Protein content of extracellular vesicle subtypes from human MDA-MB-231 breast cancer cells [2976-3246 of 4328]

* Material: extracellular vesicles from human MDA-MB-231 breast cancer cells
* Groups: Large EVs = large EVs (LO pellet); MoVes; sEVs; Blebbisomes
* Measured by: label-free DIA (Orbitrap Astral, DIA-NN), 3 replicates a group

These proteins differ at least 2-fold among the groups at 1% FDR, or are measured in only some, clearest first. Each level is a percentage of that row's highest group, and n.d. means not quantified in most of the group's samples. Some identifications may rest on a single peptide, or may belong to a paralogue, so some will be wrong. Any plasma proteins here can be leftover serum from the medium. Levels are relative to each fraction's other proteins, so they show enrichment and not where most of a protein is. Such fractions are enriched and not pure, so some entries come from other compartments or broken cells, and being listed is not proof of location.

symbol	description	Large EVs	MoVes	sEVs	Blebbisomes
RIN1	Ras and Rab interactor 1	36	93	100	76
ADIPOR2	Adiponectin receptor protein 2	n.d.	100	19	86
ACY1	Aminoacylase-1	100	37	40	49
SIRT5	NAD-dependent protein deacylase sirtuin-5, mitochondrial	n.d.	100	33	47
PSMB3	Proteasome subunit beta type-3	100	65	43	78
MEMO1	Protein MEMO1	62	42	100	35
HNRNPH3	Heterogeneous nuclear ribonucleoprotein H3	30	41	100	63
KCTD5	BTB/POZ domain-containing protein KCTD5	100	85	27	84
ZDHHC20	Palmitoyltransferase ZDHHC20	92	34	100	65
RPL7L1	Ribosomal protein uL30-like	29	34	61	100
POLD1	DNA polymerase delta catalytic subunit	33	35	100	52
RUBCN	Run domain Beclin-1-interacting and cysteine-rich domain-containing protein	n.d.	n.d.	100	29
GTF2I	General transcription factor II-I	36	38	100	53
CRBN	Protein cereblon	n.d.	35	100	56
FURIN	Furin	47	61	26	100
UBE4A	Ubiquitin conjugation factor E4 A	46	49	100	57
ACVR2A	Activin receptor type-2A	31	49	100	79
BAIAP2L1	BAR/IMD domain-containing adapter protein 2-like 1	91	34	100	36
LAMTOR3	Ragulator complex protein LAMTOR3	98	31	100	43
TTC1	Tetratricopeptide repeat protein 1	90	79	40	100
TPCN2	Two pore channel protein 2	n.d.	21	100	36
SLC26A11	Sodium-independent sulfate anion transporter	48	28	100	63
MUL1	Mitochondrial ubiquitin ligase activator of NFKB 1	37	100	n.d.	54
CAV2	Caveolin-2	82	100	43	63
ERI1	3'-5' exoribonuclease 1	27	53	77	100
SH3BGRL3	SH3 domain-binding glutamic acid-rich-like protein 3	100	88	40	77
WTAP	Pre-mRNA-splicing regulator WTAP	100	65	36	24
APAF1	Apoptotic protease-activating factor 1	26	49	100	51
S100A10	Protein S100-A10	56	100	32	53
OARD1	ADP-ribose glycohydrolase OARD1	22	37	100	63
IL17RA	Interleukin-17 receptor A	34	42	100	64
SNX27	Sorting nexin-27	25	45	100	46
RAP1GDS1	Rap1 GTPase-GDP dissociation stimulator 1	64	100	40	94
GPD1L	Glycerol-3-phosphate dehydrogenase 1-like protein	70	100	34	74
IL1RAP	Interleukin-1 receptor accessory protein	39	100	84	71
PSMD10	26S proteasome non-ATPase regulatory subunit 10	28	100	93	88
APOBEC3B	DNA dC->dU-editing enzyme APOBEC-3B	32	66	73	100
GPM6A	Neuronal membrane glycoprotein M6-a	n.d.	19	100	n.d.
SEPTIN8	Septin-8	100	49	53	32
RPS3A	Small ribosomal subunit protein eS1	56	42	100	79
ITGA3	Integrin alpha-3	97	74	100	45
FERMT1	Fermitin family homolog 1	61	98	100	38
INTS13	Integrator complex subunit 13	49	19	100	38
ADGRF5	Adhesion G protein-coupled receptor F5	24	100	44	25
ZNF865	Zinc finger protein 865	n.d.	n.d.	100	24
C3P1	Putative protein C3P1	24	n.d.	100	n.d.
NIP7	60S ribosome subunit biogenesis protein NIP7 homolog	35	35	100	93
FHL2	Four and a half LIM domains protein 2	n.d.	100	45	33
PAPSS1	Bifunctional 3'-phosphoadenosine 5'-phosphosulfate synthase 1	31	29	100	29
STAMBP	STAM-binding protein	65	36	100	43
RECQL	ATP-dependent DNA helicase Q1	34	32	100	39
DNAJA2	DnaJ homolog subfamily A member 2	39	39	100	41
SNX18	Sorting nexin-18	68	31	100	49
PCMT1	Protein-L-isoaspartate(D-aspartate) O-methyltransferase	63	100	42	84
CBX5	Chromobox protein homolog 5	37	n.d.	100	15
S100A11	Protein S100-A11	100	50	39	39
FGFRL1	Fibroblast growth factor receptor-like 1	n.d.	33	100	25
PPP3CC	Serine/threonine-protein phosphatase 2B catalytic subunit gamma isoform	n.d.	100	34	90
POLR2C	DNA-directed RNA polymerase II subunit RPB3	13	36	100	55
LIX1L	LIX1-like protein	32	38	100	52
RPL10A	Large ribosomal subunit protein uL1	100	46	84	76
HLA-B	HLA class I histocompatibility antigen, B alpha chain	100	87	43	67
USP48	Ubiquitin carboxyl-terminal hydrolase 48	100	n.d.	30	22
DCTPP1	dCTP pyrophosphatase 1	100	49	33	35
INTS2	Integrator complex subunit 2	n.d.	30	100	24
HERC1	Probable E3 ubiquitin-protein ligase HERC1	43	33	100	43
GCSH	Glycine cleavage system H protein, mitochondrial	62	100	n.d.	34
ENO2	Gamma-enolase	100	78	55	40
TMC7	Transmembrane channel-like protein 7	43	31	100	20
RPL15	Large ribosomal subunit protein eL15	46	45	100	91
ENO1	Alpha-enolase	100	77	42	48
NUDT21	Cleavage and polyadenylation specificity factor subunit 5	78	38	87	100
ACTA1	Actin, alpha skeletal muscle	46	100	22	63
DNAJC7	DnaJ homolog subfamily C member 7	39	69	100	89
SEC24D	Protein transport protein Sec24D	40	41	100	53
CNP	2',3'-cyclic-nucleotide 3'-phosphodiesterase	46	100	79	65
SCAMP1	Secretory carrier-associated membrane protein 1	71	37	100	67
ILDR2	Immunoglobulin-like domain-containing receptor 2	62	42	100	34
DRAP1	Dr1-associated corepressor	100	31	42	34
PYROXD2	Pyridine nucleotide-disulfide oxidoreductase domain-containing protein 2	31	100	n.d.	56
MASTL	Serine/threonine-protein kinase greatwall	n.d.	n.d.	21	100
AK6	Adenylate kinase isoenzyme 6	34	94	70	100
CPS1	Carbamoyl-phosphate synthase [ammonia], mitochondrial	41	100	22	43
POTEF	POTE ankyrin domain family member F	70	100	35	79
CNOT3	CCR4-NOT transcription complex subunit 3	100	31	44	45
SNX33	Sorting nexin-33	n.d.	23	100	30
ABCF3	ATP-binding cassette sub-family F member 3	40	70	100	95
SEH1L	Nucleoporin SEH1	67	38	100	52
CENPV	Centromere protein V	n.d.	n.d.	100	19
EPHA4	Ephrin type-A receptor 4	26	74	100	57
HSDL1	Inactive hydroxysteroid dehydrogenase-like protein 1	33	100	n.d.	82
HEXIM1	Protein HEXIM1	100	15	42	35
NFKB1	Nuclear factor NF-kappa-B p105 subunit	32	60	68	100
AUP1	Lipid droplet-regulating VLDL assembly factor AUP1	46	61	38	100
PKP3	Plakophilin-3	82	51	100	44
ACOX3	Peroxisomal acyl-coenzyme A oxidase 3	49	100	22	49
IAH1	Isoamyl acetate-hydrolyzing esterase 1 homolog	68	100	30	73
FBXL12	F-box/LRR-repeat protein 12	n.d.	n.d.	100	24
THOC7	THO complex subunit 7	n.d.	26	100	42
FASTKD3	FAST kinase domain-containing protein 3, mitochondrial	24	100	16	50
RPS15A	Small ribosomal subunit protein uS8	39	57	39	100
KARS1	Lysine--tRNA ligase	48	100	46	98
NCAPH	Condensin complex subunit 2	51	34	100	46
MAPRE2	Microtubule-associated protein RP/EB family member 2	71	40	100	30
SPECC1	Cytospin-B	100	50	37	40
PLEKHF1	Pleckstrin homology domain-containing family F member 1	27	36	100	52
EIF4G1	Eukaryotic translation initiation factor 4 gamma 1	100	46	45	55
RPL7	Large ribosomal subunit protein uL30	43	50	72	100
MUC1	Mucin-1	25	27	100	26
PLXNA2	Plexin-A2	85	46	100	47
SERINC3	Serine incorporator 3	55	42	100	72
LRRC40	Leucine-rich repeat-containing protein 40	32	68	100	65
PRP4K	Serine/threonine-protein kinase PRP4 homolog	64	22	100	24
ATP2B1	Plasma membrane calcium-transporting ATPase 1	63	100	46	87
TDRKH	Tudor and KH domain-containing protein	19	100	n.d.	69
PCOLCE	Procollagen C-endopeptidase enhancer 1	98	22	100	n.d.
ITGB1	Integrin beta-1	100	87	95	43
LRRK1	Leucine-rich repeat serine/threonine-protein kinase 1	n.d.	47	100	23
ARMC6	Armadillo repeat-containing protein 6	38	100	66	96
GNL1	Guanine nucleotide-binding protein-like 1	49	39	100	46
CLN3	Battenin	54	35	100	62
PPP4R1	Serine/threonine-protein phosphatase 4 regulatory subunit 1	32	67	100	89
PITHD1	PITH domain-containing protein 1	100	59	30	42
SLC25A40	Mitochondrial glutathione transporter SLC25A40	34	94	n.d.	100
AP2M1	AP-2 complex subunit mu	46	100	67	76
PLCD1	1-phosphatidylinositol 4,5-bisphosphate phosphodiesterase delta-1	39	70	100	43
ACTR10	Actin-related protein 10	72	65	37	100
TNIP1	TNFAIP3-interacting protein 1	32	52	100	79
GCNT1	Beta-1,3-galactosyl-O-glycosyl-glycoprotein beta-1,6-N-acetylglucosaminyltransferase	78	100	45	31
CD302	CD302 antigen	n.d.	100	21	92
PODXL	Podocalyxin	100	61	46	51
DNM2	Dynamin-2	45	54	100	60
CCNYL1	Cyclin-Y-like protein 1	40	100	72	56
TMEM164	Transmembrane protein 164	51	100	n.d.	28
RSU1	Ras suppressor protein 1	100	47	47	40
MAN2C1	Alpha-mannosidase 2C1	100	42	22	51
TTL	Tubulin--tyrosine ligase	63	36	100	34
CTTN	Src substrate cortactin	85	41	100	87
HBEGF	Proheparin-binding EGF-like growth factor	37	49	67	100
EVI2B	Protein EVI2B	60	40	100	35
KCNQ5	Potassium voltage-gated channel subfamily KQT member 5	35	39	100	56
OBSL1	Obscurin-like protein 1	100	50	28	51
ACP2	Lysosomal acid phosphatase	48	85	100	82
JPT1	Jupiter microtubule associated homolog 1	41	23	100	31
EXOSC6	Exosome complex component MTR3	64	30	100	68
MDFIC	MyoD family inhibitor domain-containing protein	n.d.	26	100	53
MCOLN2	Mucolipin-2	29	71	100	73
PPIE	Peptidyl-prolyl cis-trans isomerase E	100	27	76	29
ARAP1	Arf-GAP with Rho-GAP domain, ANK repeat and PH domain-containing protein 1	40	76	100	93
SLC25A15	Mitochondrial ornithine transporter 1	40	100	n.d.	99
EML2	Echinoderm microtubule-associated protein-like 2	68	48	100	41
WDR73	Integrator complex assembly factor WDR73	n.d.	30	100	30
DTX2	Probable E3 ubiquitin-protein ligase DTX2	33	31	100	36
GSK3A	Glycogen synthase kinase-3 alpha	25	57	100	57
FBXO21	F-box only protein 21	100	91	15	61
HMGCS1	Hydroxymethylglutaryl-CoA synthase, cytoplasmic	100	43	72	75
ATF6	Cyclic AMP-dependent transcription factor ATF-6 alpha	63	100	28	58
GLB1	Beta-galactosidase	46	76	100	90
CHP1	Calcineurin B homologous protein 1	100	89	45	83
APOOL	MICOS complex subunit MIC27	43	100	n.d.	94
TNFRSF1B	Tumor necrosis factor receptor superfamily member 1B	n.d.	n.d.	100	24
AP2A2	AP-2 complex subunit alpha-2	58	100	42	71
ERBIN	Erbin	42	100	82	78
ACP6	Lysophosphatidic acid phosphatase type 6	21	100	n.d.	45
SDHAF4	Succinate dehydrogenase assembly factor 4, mitochondrial	n.d.	100	n.d.	22
PLAA	Phospholipase A-2-activating protein	43	58	100	67
AP1G2	AP-1 complex subunit gamma-like 2	41	90	100	94
PTPRE	Receptor-type tyrosine-protein phosphatase epsilon	37	48	100	47
HERC5	E3 ISG15--protein ligase HERC5	30	65	80	100
CRYAB	Alpha-crystallin B chain	17	22	100	n.d.
S100A16	Protein S100-A16	100	32	48	44
NISCH	Nischarin	52	47	100	39
RAB13	Ras-related protein Rab-13	46	100	87	61
HLA-C	HLA class I histocompatibility antigen, C alpha chain	85	100	47	73
YTHDF2	YTH domain-containing family protein 2	100	37	18	26
MYCBP	c-Myc-binding protein	100	38	34	49
ZDHHC17	Palmitoyltransferase ZDHHC17	36	45	100	70
GSTM3	Glutathione S-transferase Mu 3	44	80	100	63
RAB10	Ras-related protein Rab-10	79	81	46	100
EIF4A2	Eukaryotic initiation factor 4A-II	50	37	100	38
CSTF2T	Cleavage stimulation factor subunit 2 tau variant	n.d.	n.d.	100	20
FBP1	Fructose-1,6-bisphosphatase 1	27	100	25	59
SGK3	Serine/threonine-protein kinase Sgk3	n.d.	22	100	32
COG4	Conserved oligomeric Golgi complex subunit 4	21	29	100	36
UBQLN1	Ubiquilin-1	58	37	100	56
MET	Hepatocyte growth factor receptor	47	100	82	82
SERPINB1	Leukocyte elastase inhibitor	100	71	47	74
ZFAND1	AN1-type zinc finger protein 1	n.d.	59	29	100
ABCF2	ATP-binding cassette sub-family F member 2	38	80	93	100
TFPI	Tissue factor pathway inhibitor	92	50	100	21
TIMM23	Mitochondrial import inner membrane translocase subunit Tim23	45	100	n.d.	87
C1QTNF3	Complement C1q tumor necrosis factor-related protein 3	60	36	100	n.d.
FAM8A1	Protein FAM8A1	39	100	n.d.	56
TMEM87A	Transmembrane protein 87A	90	100	49	69
DBN1	Drebrin	47	100	43	91
CCT2	T-complex protein 1 subunit beta	62	46	100	62
MT-ATP8	ATP synthase F(0) complex subunit 8	n.d.	40	n.d.	100
LONP2	Lon protease homolog 2, peroxisomal	18	100	n.d.	27
DCBLD2	Discoidin, CUB and LCCL domain-containing protein 2	58	53	100	47
WDR82	WD repeat-containing protein 82	63	22	100	23
RNF13	E3 ubiquitin-protein ligase RNF13	34	66	100	48
PSMB8	Proteasome subunit beta type-8	100	77	42	87
CEBPZ	CCAAT/enhancer-binding protein zeta	47	31	82	100
LGALS3	Galectin-3	100	74	47	76
COMMD5	COMM domain-containing protein 5	27	99	24	100
LAMP2	Lysosome-associated membrane glycoprotein 2	31	100	90	64
SEC14L1	SEC14-like protein 1	35	64	84	100
GOLM1	Golgi membrane protein 1	71	100	41	46
METTL15	12S rRNA N(4)-cytidine methyltransferase METTL15	40	100	n.d.	95
NIFK	MKI67 FHA domain-interacting nucleolar phosphoprotein	53	25	100	46
M6PR	Cation-dependent mannose-6-phosphate receptor	100	100	46	52
SLC2A6	Solute carrier family 2, facilitated glucose transporter member 6	82	42	100	83
BSCL2	Seipin	45	100	n.d.	40
CACNA2D1	Voltage-dependent calcium channel subunit alpha-2/delta-1	100	67	93	46
SIAE	Sialate O-acetylesterase	53	100	23	74
PTPRS	Receptor-type tyrosine-protein phosphatase S	34	58	100	75
DYNC2H1	Cytoplasmic dynein 2 heavy chain 1	n.d.	34	100	34
RABL3	Rab-like protein 3	100	30	98	52
DHRS13	Dehydrogenase/reductase SDR family member 13	52	73	16	100
WIPF2	WAS/WASL-interacting protein family member 2	n.d.	23	100	31
RECK	Reversion-inducing cysteine-rich protein with Kazal motifs	100	39	90	34
CST3	Cystatin-C	72	100	44	49
DOCK9	Dedicator of cytokinesis protein 9	44	86	73	100
STUB1	E3 ubiquitin-protein ligase CHIP	44	48	100	69
NQO2	Ribosyldihydronicotinamide dehydrogenase [quinone]	100	65	34	88
U2AF1	Splicing factor U2AF 35 kDa subunit	58	39	100	37
B4GALT6	Beta-1,4-galactosyltransferase 6	84	100	23	51
TMEM201	Transmembrane protein 201	n.d.	100	17	37
RPL7A	Large ribosomal subunit protein eL8	98	49	100	97
GARS1	Glycine--tRNA ligase	47	100	89	71
PAICS	Bifunctional phosphoribosylaminoimidazole carboxylase/phosphoribosylaminoimidazole succinocarboxamide synthetase	73	100	47	83
PRKCI	Protein kinase C iota type	36	100	89	81
USP7	Ubiquitin carboxyl-terminal hydrolase 7	45	43	100	53
KRT8	Keratin, type II cytoskeletal 8	86	47	89	100
TLR3	Toll-like receptor 3	83	100	32	63
ACTR3	Actin-related protein 3	100	64	45	69
DFFA	DNA fragmentation factor subunit alpha	n.d.	92	33	100
DIMT1	Dimethyladenosine transferase	19	35	100	53
WDR74	WD repeat-containing protein 74	n.d.	26	100	64
CLIP1	CAP-Gly domain-containing linker protein 1	100	58	44	59
CAB39L	Calcium-binding protein 39-like	100	48	30	50
FAM98B	Protein FAM98B	63	33	100	42
FRMD6	FERM domain-containing protein 6	31	100	56	61
NDC80	Kinetochore protein NDC80 homolog	39	80	65	100
SLC4A2	Anion exchange protein 2	52	47	100	97
UAP1L1	UDP-N-acetylhexosamine pyrophosphorylase-like protein 1	60	39	100	77
MAT1A	S-adenosylmethionine synthase isoform type-1	60	19	100	n.d.
SF3B1	Splicing factor 3B subunit 1	56	40	100	55
CCDC170	Coiled-coil domain-containing protein 170	23	100	n.d.	71
CD55	Complement decay-accelerating factor	83	100	82	49
GALNT11	Polypeptide N-acetylgalactosaminyltransferase 11	75	100	31	44
DYNC1LI2	Cytoplasmic dynein 1 light intermediate chain 2	100	41	69	63
ARHGAP23	Rho GTPase-activating protein 23	45	100	30	60
TPP1	Tripeptidyl-peptidase 1	98	100	38	100
AP1AR	AP-1 complex-associated regulatory protein	100	30	85	32
TLR2	Toll-like receptor 2	40	76	100	48
GLTP	Glycolipid transfer protein	71	100	44	93
ERH	Enhancer of rudimentary homolog	99	39	47	100
MKI67	Proliferation marker protein Ki-67	46	31	100	32
SH3GL1	Endophilin-A2	45	43	100	45
CDC34	Ubiquitin-conjugating enzyme E2 R1	100	54	37	54
ABHD17A	Alpha/beta hydrolase domain-containing protein 17A	91	32	100	55
ITGA6	Integrin alpha-6	100	56	66	48
IHH	Indian hedgehog protein	100	35	40	34
DSP	Desmoplakin	100	18	19	17
GLCE	D-glucuronyl C5-epimerase	63	100	39	32
MT-ND3	NADH-ubiquinone oxidoreductase chain 3	36	100	n.d.	84
MCFD2	Multiple coagulation factor deficiency protein 2	41	100	24	54
COPG1	Coatomer subunit gamma-1	50	63	100	92
UBR5	E3 ubiquitin-protein ligase UBR5	25	24	100	24
IGF2BP2	Insulin-like growth factor 2 mRNA-binding protein 2	22	43	100	76